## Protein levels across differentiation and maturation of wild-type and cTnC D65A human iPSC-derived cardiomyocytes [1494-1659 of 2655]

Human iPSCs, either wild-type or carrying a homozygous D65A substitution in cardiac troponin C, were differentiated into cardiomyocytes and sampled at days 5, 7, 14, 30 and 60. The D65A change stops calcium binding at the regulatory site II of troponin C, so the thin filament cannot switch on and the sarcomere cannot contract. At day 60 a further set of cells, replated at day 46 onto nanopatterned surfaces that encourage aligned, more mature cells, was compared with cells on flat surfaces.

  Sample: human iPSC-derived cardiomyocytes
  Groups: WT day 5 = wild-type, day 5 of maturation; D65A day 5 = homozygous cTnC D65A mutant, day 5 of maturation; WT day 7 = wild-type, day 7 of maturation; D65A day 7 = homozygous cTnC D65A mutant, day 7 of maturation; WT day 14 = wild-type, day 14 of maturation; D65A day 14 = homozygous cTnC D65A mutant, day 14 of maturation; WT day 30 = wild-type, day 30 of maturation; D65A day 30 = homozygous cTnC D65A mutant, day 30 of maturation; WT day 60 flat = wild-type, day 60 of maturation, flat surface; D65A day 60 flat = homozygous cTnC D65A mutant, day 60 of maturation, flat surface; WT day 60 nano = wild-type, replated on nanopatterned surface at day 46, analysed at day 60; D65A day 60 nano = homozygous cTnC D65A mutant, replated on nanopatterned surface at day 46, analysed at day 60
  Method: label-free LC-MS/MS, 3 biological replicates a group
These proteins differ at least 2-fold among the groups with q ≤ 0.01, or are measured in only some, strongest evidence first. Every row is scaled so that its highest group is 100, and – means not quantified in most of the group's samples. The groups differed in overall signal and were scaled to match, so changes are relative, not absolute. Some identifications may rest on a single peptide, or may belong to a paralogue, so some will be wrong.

Gene name	Accession	Protein	WT day 5	D65A day 5	WT day 7	D65A day 7	WT day 14	D65A day 14	WT day 30	D65A day 30	WT day 60 flat	D65A day 60 flat	WT day 60 nano	D65A day 60 nano
LGALS8	O00214	Galectin-8	–	–	10	–	6	8	54	32	29	66	86	100
RIOX2	Q8IUF8	Ribosomal oxygenase 2	100	55	65	36	–	–	31	–	–	11	–	34
PRDX2	P32119	Peroxiredoxin-2	24	31	23	30	40	48	100	84	73	45	58	51
CHD4	A0A2U3TZM0	DNA helicase	84	100	42	80	38	24	30	18	20	26	10	16
CAV1	Q03135	Caveolin-1	12	9	15	19	10	31	7	7	100	68	72	69
ACTN4	O43707	Alpha-actinin-4	29	24	40	60	68	37	20	30	20	100	47	72
HCFC1	P51610	Host cell factor 1	97	100	80	90	52	48	35	48	20	32	44	30
FAM50A	Q14320	Protein FAM50A	80	36	100	38	42	13	20	25	20	15	32	27
PDK3	Q15120	[Pyruvate dehydrogenase (acetyl-transferring)] kinase isozyme 3, mitochondrial	22	22	34	24	98	60	46	61	100	66	83	26
PPIL2	A0A7P0T896	RING-type E3 ubiquitin-protein ligase PPIL2	72	50	100	47	25	12	50	8	–	33	51	6
AFG3L2	Q9Y4W6	Mitochondrial inner membrane m-AAA protease component AFG3L2	16	16	9	19	35	38	49	27	100	51	36	82
CCDC127	Q96BQ5	Coiled-coil domain-containing protein 127	29	33	36	12	56	53	55	73	100	97	91	78
DIMT1	Q9UNQ2	Dimethyladenosine transferase	59	100	41	45	52	50	6	21	25	23	24	14
CNOT9	Q92600	CCR4-NOT transcription complex subunit 9	65	40	100	58	50	45	6	23	18	21	32	19
PTGES2	A0A7I2V5T7	Microsomal prostaglandin E synthase 2	24	20	34	36	42	54	54	61	86	82	67	100
GNB5	H0YNW7	Guanine nucleotide-binding protein subunit beta-5	13	–	21	11	14	59	16	38	48	100	44	69
MT-ND2	P03891	NADH-ubiquinone oxidoreductase chain 2	7	–	18	–	7	9	91	82	55	63	100	82
BCCIP	Q9P287	BRCA2 and CDKN1A-interacting protein	100	96	38	58	35	13	18	18	19	23	9	19
MYH10	P35580	Myosin-10	21	24	28	42	49	43	27	31	30	100	15	58
PNKD	Q8N490	Probable thioesterase PNKD	13	29	20	53	28	33	100	64	72	21	55	29
SRGAP2	O75044	SLIT-ROBO Rho GTPase-activating protein 2	88	87	100	87	55	72	40	55	19	48	63	41
AKR1C3	A0A0A0MSS8	Aldo-keto reductase family 1 member C3	71	63	100	53	81	35	12	17	11	39	30	38
SPTLC1	O15269	Serine palmitoyltransferase 1	100	72	85	72	79	48	16	21	39	17	29	30
RBM4	Q9BWF3	RNA-binding protein 4	100	82	82	72	51	59	68	49	24	32	42	19
NIFK	Q9BYG3	MKI67 FHA domain-interacting nucleolar phosphoprotein	78	100	83	52	26	55	9	11	11	10	17	8
FKBP9	O95302	Peptidyl-prolyl cis-trans isomerase FKBP9	40	26	37	36	43	50	93	72	61	100	68	93
ACAD10	Q6JQN1	Acyl-CoA dehydrogenase family member 10	20	16	14	20	52	84	48	67	100	63	63	57
TPBG	Q13641	Trophoblast glycoprotein	66	64	100	51	76	51	13	30	8	22	–	18
TXNL4B	Q9NX01	Thioredoxin-like protein 4B	–	100	–	–	–	–	5	–	–	20	–	–
MORF4L2	Q5JXX2	Mortality factor 4-like protein 2	92	68	100	39	22	23	34	32	32	16	24	12
SAFB	Q15424	Scaffold attachment factor B1	77	100	57	67	43	15	44	35	20	31	22	25
HINT2	Q9BX68	Adenosine 5'-monophosphoramidase HINT2	24	27	18	31	58	68	68	65	100	72	56	78
HMGCL	P35914	Hydroxymethylglutaryl-CoA lyase, mitochondrial	33	30	14	43	89	54	49	40	100	63	63	60
CHCHD6	J3QTA6	MICOS complex subunit MIC25	19	12	16	11	41	24	100	46	59	30	48	48
SLC44A1	Q8WWI5	Choline transporter-like protein 1	100	52	98	48	59	49	30	30	12	25	17	12
ASMTL	O95671	Probable bifunctional dTTP/UTP pyrophosphatase/methyltransferase protein	97	69	94	83	100	73	27	44	41	45	34	24
CAST	A0A6Q8PFE5	Calpain inhibitor	15	49	19	25	34	53	56	82	73	64	94	100
SNX18	Q96RF0	Sorting nexin-18	13	47	22	26	26	52	61	32	100	52	61	73
SRC	P12931	Proto-oncogene tyrosine-protein kinase Src	50	100	57	97	99	87	17	20	8	32	39	54
NDUFV3	P56181	NADH dehydrogenase [ubiquinone] flavoprotein 3, mitochondrial	11	7	22	14	17	35	84	100	67	34	89	57
NSMCE1	Q8WV22	Non-structural maintenance of chromosomes element 1 homolog	97	97	75	100	56	58	–	–	–	8	–	–
MCM3AP	O60318	Germinal-center associated nuclear protein	86	66	100	57	77	56	17	43	16	50	13	32
NDUFB10	H3BV16	Complex I-PDSW	18	31	23	25	29	38	55	59	100	38	41	50
SETD7	Q8WTS6	Histone-lysine N-methyltransferase SETD7	14	22	10	26	94	99	60	20	50	32	87	100
SIGMAR1	Q5T1J1	Sigma 1-type opioid receptor	19	8	33	14	48	37	18	38	10	100	25	40
CCDC73	Q6ZRK6	Coiled-coil domain-containing protein 73	29	10	30	12	39	50	85	40	82	63	98	100
ACTR10	Q9NZ32	Actin-related protein 10	27	17	28	15	33	58	88	100	40	86	44	76
TMEM126A	E9PI90	Transmembrane protein 126A	26	13	28	18	51	73	48	60	85	100	78	72
GAN	Q9H2C0	Gigaxonin	100	52	93	26	76	31	21	18	–	–	66	14
URI1	I3NI51	Unconventional prefoldin RPB5 interactor 1	72	71	91	100	99	52	53	12	26	6	73	28
MYL6	G3V1V0	Myosin light polypeptide 6	17	42	19	51	60	13	18	27	28	100	40	78
BUB3	O43684	Mitotic checkpoint protein BUB3	54	100	53	74	43	31	13	27	23	31	20	22
OFD1	O75665	Centriole and centriolar satellite protein OFD1	66	100	37	23	10	19	–	15	–	–	–	13
ITM2C	B8ZZM6	Integral membrane protein 2	4	–	–	15	10	24	17	23	63	100	53	20
SDHA	P31040	Succinate dehydrogenase [ubiquinone] flavoprotein subunit, mitochondrial	22	30	27	27	78	78	77	56	88	42	100	65
DNAJC8	O75937	DnaJ homolog subfamily C member 8	86	54	100	50	41	21	28	29	30	19	26	29
AP3M2	P53677	AP-3 complex subunit mu-2	79	58	100	41	35	25	29	43	7	18	36	22
ACTB	A0A6Q8PFE4	Actin, cytoplasmic 1	86	64	79	100	97	72	23	28	25	69	67	78
TNFRSF10B	O14763	Tumor necrosis factor receptor superfamily member 10B	30	20	39	39	100	38	7	23	17	23	15	17
CD2AP	Q9Y5K6	CD2-associated protein	79	75	100	59	64	40	43	39	8	33	35	54
GTF3C4	Q9UKN8	General transcription factor 3C polypeptide 4	100	86	87	82	69	87	20	46	32	51	25	21
PBRM1	Q86U86	Protein polybromo-1	82	100	68	67	41	48	15	33	27	29	32	19
HMGB3	O15347	High mobility group protein B3	65	100	46	70	56	21	33	35	20	23	15	20
DDX47	Q9H0S4	Probable ATP-dependent RNA helicase DDX47	99	81	100	97	70	73	22	34	23	27	25	18
NUP205	Q92621	Nuclear pore complex protein Nup205	23	20	40	24	43	67	75	81	82	76	100	63
ITPRIP	Q8IWB1	Inositol 1,4,5-trisphosphate receptor-interacting protein	–	–	24	–	8	31	63	73	31	100	34	99
DNMT3A	A0A0C4DG02	DNA (cytosine-5-)-methyltransferase	83	87	100	92	61	53	41	49	23	21	25	11
LLGL2	J3QRV5	LLGL scribble cell polarity complex component 2	23	15	70	19	100	46	51	49	55	9	35	8
DDT	P30046	D-dopachrome decarboxylase	36	47	52	40	41	26	100	84	77	8	38	72
MED27	Q6P2C8	Mediator of RNA polymerase II transcription subunit 27	76	100	65	57	43	47	9	39	25	19	7	11
NAT1	P18440	Arylamine N-acetyltransferase 1	–	16	–	–	20	11	100	60	49	63	13	–
PURA	Q00577	Transcriptional activator protein Pur-alpha	13	17	7	14	18	11	49	40	100	61	35	63
SLC12A7	A0A0G2JQE3	Solute carrier family 12 member 7	34	20	33	13	35	39	89	98	100	48	62	100
TYK2	E9PM19	Tyrosine-protein kinase	10	–	20	–	44	55	100	92	100	50	90	89
NELFB	A0A5H1ZRP4	Negative elongation factor B	79	77	96	95	81	100	26	66	28	52	39	34
ANO6	A0A7P0TBC5	Anoctamin-6	18	13	21	10	59	38	73	55	97	100	62	94
CTTNBP2	H0Y448	Cortactin-binding protein 2	8	9	77	20	33	31	8	100	22	31	34	9
CKAP2	Q8WWK9	Cytoskeleton-associated protein 2	100	48	75	56	29	35	25	21	12	21	35	16
HAUS7	Q99871	HAUS augmin-like complex subunit 7	81	100	23	51	37	31	16	13	13	32	22	11
CADM4	Q8NFZ8	Cell adhesion molecule 4	–	–	14	12	36	67	100	68	29	65	73	96
MMP15	P51511	Matrix metalloproteinase-15	7	81	22	16	51	98	67	34	86	67	100	55
INSR	P06213	Insulin receptor	71	100	68	49	91	63	16	12	60	96	58	98
COPS3	Q9UNS2	COP9 signalosome complex subunit 3	23	21	23	23	31	32	57	63	70	100	55	71
RPA3	P35244	Replication protein A 14 kDa subunit	100	85	92	86	70	53	39	51	37	27	42	35
LMF1	H3BVI4	Lipase maturation factor	31	23	49	13	64	58	71	76	55	100	50	93
ISG20L2	Q9H9L3	Interferon-stimulated 20 kDa exonuclease-like 2	100	16	67	11	36	29	13	13	–	12	17	17
CDC73	A0A2R8YHB3	Parafibromin	82	100	76	59	25	17	21	26	29	20	16	17
MPHOSPH6	H3BNT4	M-phase phosphoprotein 6	100	85	88	45	29	24	29	27	–	10	12	12
F11R	Q9Y624	Junctional adhesion molecule A	80	44	96	50	100	68	61	45	29	15	37	19
CRYZ	Q08257	Quinone oxidoreductase	23	28	19	23	55	40	71	65	98	87	64	100
VPS13C	Q709C8	Intermembrane lipid transfer protein VPS13C	27	23	43	27	43	70	66	77	48	100	70	76
SPTAN1	A0A0D9SGF6	Spectrin alpha chain, non-erythrocytic 1	21	21	22	32	47	48	71	74	65	100	49	89
RAD21	O60216	Double-strand-break repair protein rad21 homolog	95	100	45	87	42	30	35	22	30	35	15	17
RPRD1A	Q96P16	Regulation of nuclear pre-mRNA domain-containing protein 1A	98	66	100	77	46	26	–	25	29	–	–	14
KCTD21	Q4G0X4	BTB/POZ domain-containing protein KCTD21	30	27	20	48	53	54	100	79	73	97	50	83
LAMC1	P11047	Laminin subunit gamma-1	7	32	7	64	100	59	39	26	89	49	25	53
CTR9	Q6PD62	RNA polymerase-associated protein CTR9 homolog	94	100	82	72	51	32	37	40	29	18	18	35
NDUFA13	Q9P0J0	NADH dehydrogenase [ubiquinone] 1 alpha subcomplex subunit 13	17	23	15	29	33	44	54	69	100	53	57	64
AGL	P35573	Glycogen debranching enzyme	34	26	42	40	46	46	91	79	98	100	73	91
RBM26	Q5T8P6	RNA-binding protein 26	59	100	55	65	47	52	33	33	34	12	22	34
H3-3A	P84243	Histone H3.3	36	15	53	31	58	53	19	35	36	100	27	19
SYF2	O95926	Pre-mRNA-splicing factor SYF2	100	83	87	56	57	7	–	34	–	–	–	–
RPL30	E5RI99	60S ribosomal protein L30	100	79	76	91	58	24	50	23	47	18	45	43
ADD1	E7ENY0	Alpha-adducin	28	21	47	24	44	79	92	95	100	63	67	65
DICER1	A0A7I2YBM0	Endoribonuclease Dicer	75	73	100	94	61	58	73	59	19	24	56	23
PREP	P48147	Prolyl endopeptidase	28	35	28	39	48	53	100	97	82	91	68	95
EFNA5	D6RDV5	Ephrin-A5	–	–	9	–	22	13	–	17	–	100	–	38
TACC3	Q9Y6A5	Transforming acidic coiled-coil-containing protein 3	100	72	53	21	19	–	–	–	–	–	–	–
INTS6	B3KQH5	Integrator complex subunit 6	63	44	100	49	40	24	21	20	20	11	17	11
ALDOA	P04075	Fructose-bisphosphate aldolase A	19	29	23	35	51	52	100	57	61	27	71	55
RCN2	Q14257	Reticulocalbin-2	67	91	55	100	62	35	28	26	20	29	32	26
GOT2	P00505	Aspartate aminotransferase, mitochondrial	28	26	17	24	45	48	47	48	100	88	53	69
ABHD18	D6RGX5	Protein ABHD18	29	23	27	13	34	44	63	85	64	93	96	100
ORC5	O43913	Origin recognition complex subunit 5	93	82	100	70	82	86	11	22	20	69	14	11
ATF7IP	Q6VMQ6	Activating transcription factor 7-interacting protein 1	8	72	–	25	–	51	100	–	62	–	37	–
TJP2	A0A3B3IU51	Tight junction protein ZO-2	35	21	100	54	87	86	42	70	36	85	67	82
NELFCD	X6RLT1	Negative elongation factor C/D	59	100	92	100	51	34	–	12	31	31	28	19
CCDC141	Q6ZP82	Coiled-coil domain-containing protein 141	26	32	23	28	35	56	50	79	77	74	50	100
RBM6	P78332	RNA-binding protein 6	79	100	48	85	44	18	23	18	20	16	19	26
DDX18	Q9NVP1	ATP-dependent RNA helicase DDX18	100	87	97	84	73	64	49	47	26	59	17	49
GCOM1	H8Y6P7	DNA-directed RNA polymerase II subunit GRINL1A	–	30	13	8	10	14	83	44	100	55	91	86
ABCD3	A0A3B3ITW3	ATP-binding cassette sub-family D member 3	15	17	27	25	42	37	42	43	48	65	37	100
HMG20A	Q9NP66	High mobility group protein 20A	89	100	64	51	38	16	33	22	40	45	21	23
ACAD9	Q9H845	Complex I assembly factor ACAD9, mitochondrial	21	39	19	21	41	55	43	51	100	51	83	62
MED14	O60244	Mediator of RNA polymerase II transcription subunit 14	90	100	55	37	51	33	10	22	27	55	16	18
WDR37	Q9Y2I8	WD repeat-containing protein 37	22	26	18	30	58	100	77	87	69	86	80	90
AMPD2	Q01433	AMP deaminase 2	19	27	30	30	100	71	38	35	48	70	49	44
TIA1	F8W8I6	Nucleolysin TIA-1 isoform p40	69	99	82	100	49	46	33	46	23	26	28	34
EP300	Q09472	Histone acetyltransferase p300	100	63	41	44	49	19	16	21	23	28	23	10
EPS15	P42566	Epidermal growth factor receptor substrate 15	19	13	19	25	33	27	86	49	36	100	39	52
TXNDC5	Q8NBS9	Thioredoxin domain-containing protein 5	29	24	31	37	43	35	30	40	31	99	39	100
CDK6	Q00534	Cyclin-dependent kinase 6	18	69	30	100	15	40	14	35	10	70	28	32
ZNF326	Q5BKZ1	DBIRD complex subunit ZNF326	32	100	31	29	19	16	16	15	23	10	10	22
GBF1	Q92538	Golgi-specific brefeldin A-resistance guanine nucleotide exchange factor 1	25	13	38	52	59	59	57	63	79	100	73	78
SCCPDH	Q8NBX0	Saccharopine dehydrogenase-like oxidoreductase	22	23	32	31	44	95	76	87	100	76	82	99
PCYT1A	P49585	Choline-phosphate cytidylyltransferase A	30	18	40	35	31	66	100	83	54	38	79	47
DNAJC9	Q8WXX5	DnaJ homolog subfamily C member 9	98	100	63	86	56	51	38	34	14	32	36	24
PRKAR1B	P31321	cAMP-dependent protein kinase type I-beta regulatory subunit	35	19	52	17	12	19	52	100	22	40	40	92
COQ5	Q5HYK3	2-methoxy-6-polyprenyl-1,4-benzoquinol methylase, mitochondrial	26	30	16	32	37	57	49	44	100	50	69	92
L3HYPDH	E9PKK7	Trans-3-hydroxy-L-proline dehydratase	–	16	13	–	8	28	67	30	–	71	94	100
NME3	Q13232	Nucleoside diphosphate kinase 3	18	17	17	23	38	56	64	26	47	18	64	100
STOM	P27105	Stomatin	9	40	52	29	38	58	48	46	59	100	79	49
WDR12	Q9GZL7	Ribosome biogenesis protein WDR12	56	100	45	87	62	25	17	17	16	17	39	13
SRSF5	Q13243	Serine/arginine-rich splicing factor 5	87	100	63	73	44	45	52	39	38	31	21	23
CYCS	C9JFR7	Cytochrome c	20	14	25	18	31	43	55	56	64	47	100	35
LOXL2	Q9Y4K0	Lysyl oxidase homolog 2	11	10	25	27	19	54	45	55	49	100	29	35
PMVK	Q15126	Phosphomevalonate kinase	27	10	26	9	28	23	100	34	75	37	66	62
CBX1	J3KS05	Chromobox protein homolog 1	39	100	34	52	29	21	23	20	21	22	19	17
MINDY1	Q8N5J2	Ubiquitin carboxyl-terminal hydrolase MINDY-1	9	–	17	–	26	18	74	46	68	46	100	74
MRPS18A	Q5QPA5	39S ribosomal protein S18a, mitochondrial	–	20	25	–	12	27	100	59	81	87	39	31
FER	P16591	Tyrosine-protein kinase Fer	16	11	25	28	32	68	50	100	61	58	53	83
UBXN7	O94888	UBX domain-containing protein 7	84	100	97	98	79	50	21	38	26	31	31	22
PRDX3	P30048	Thioredoxin-dependent peroxide reductase, mitochondrial	27	30	25	32	50	52	57	40	100	55	90	56
CD36	E9PLT1	Glycoprotein IIIb	–	–	–	–	–	–	60	11	100	51	51	30
PAXBP1	Q9Y5B6	PAX3- and PAX7-binding protein 1	76	68	100	52	52	21	27	50	12	32	55	46
MCM5	P33992	DNA replication licensing factor MCM5	87	100	56	51	45	34	34	30	56	37	23	30
RBM12	Q9NTZ6	RNA-binding protein 12	60	100	50	75	41	26	40	27	26	25	14	23
YIF1A	C9JST7	Protein YIF1A	52	21	45	21	85	63	65	53	61	100	77	64
C5orf22	Q49AR2	UPF0489 protein C5orf22	81	100	72	89	20	13	34	12	14	11	34	23
TNS3	Q68CZ2	Tensin-3	24	21	33	17	19	23	16	11	44	100	26	55
FGGY	C9J015	FGGY carbohydrate kinase domain-containing protein	18	13	15	31	23	32	87	78	100	76	64	54
FUBP1	Q96AE4	Far upstream element-binding protein 1	91	100	48	81	44	36	36	35	31	31	19	23
PDS5A	Q29RF7	Sister chromatid cohesion protein PDS5 homolog A	68	100	81	75	57	46	28	33	25	29	18	18
CLPP	Q16740	ATP-dependent Clp protease proteolytic subunit, mitochondrial	42	14	45	20	73	52	100	30	73	–	99	82
TIMM10	P62072	Mitochondrial import inner membrane translocase subunit Tim10	12	23	14	20	26	43	53	32	100	41	58	46
BCS1L	Q9Y276	Mitochondrial chaperone BCS1	20	16	24	17	31	43	60	57	100	71	80	63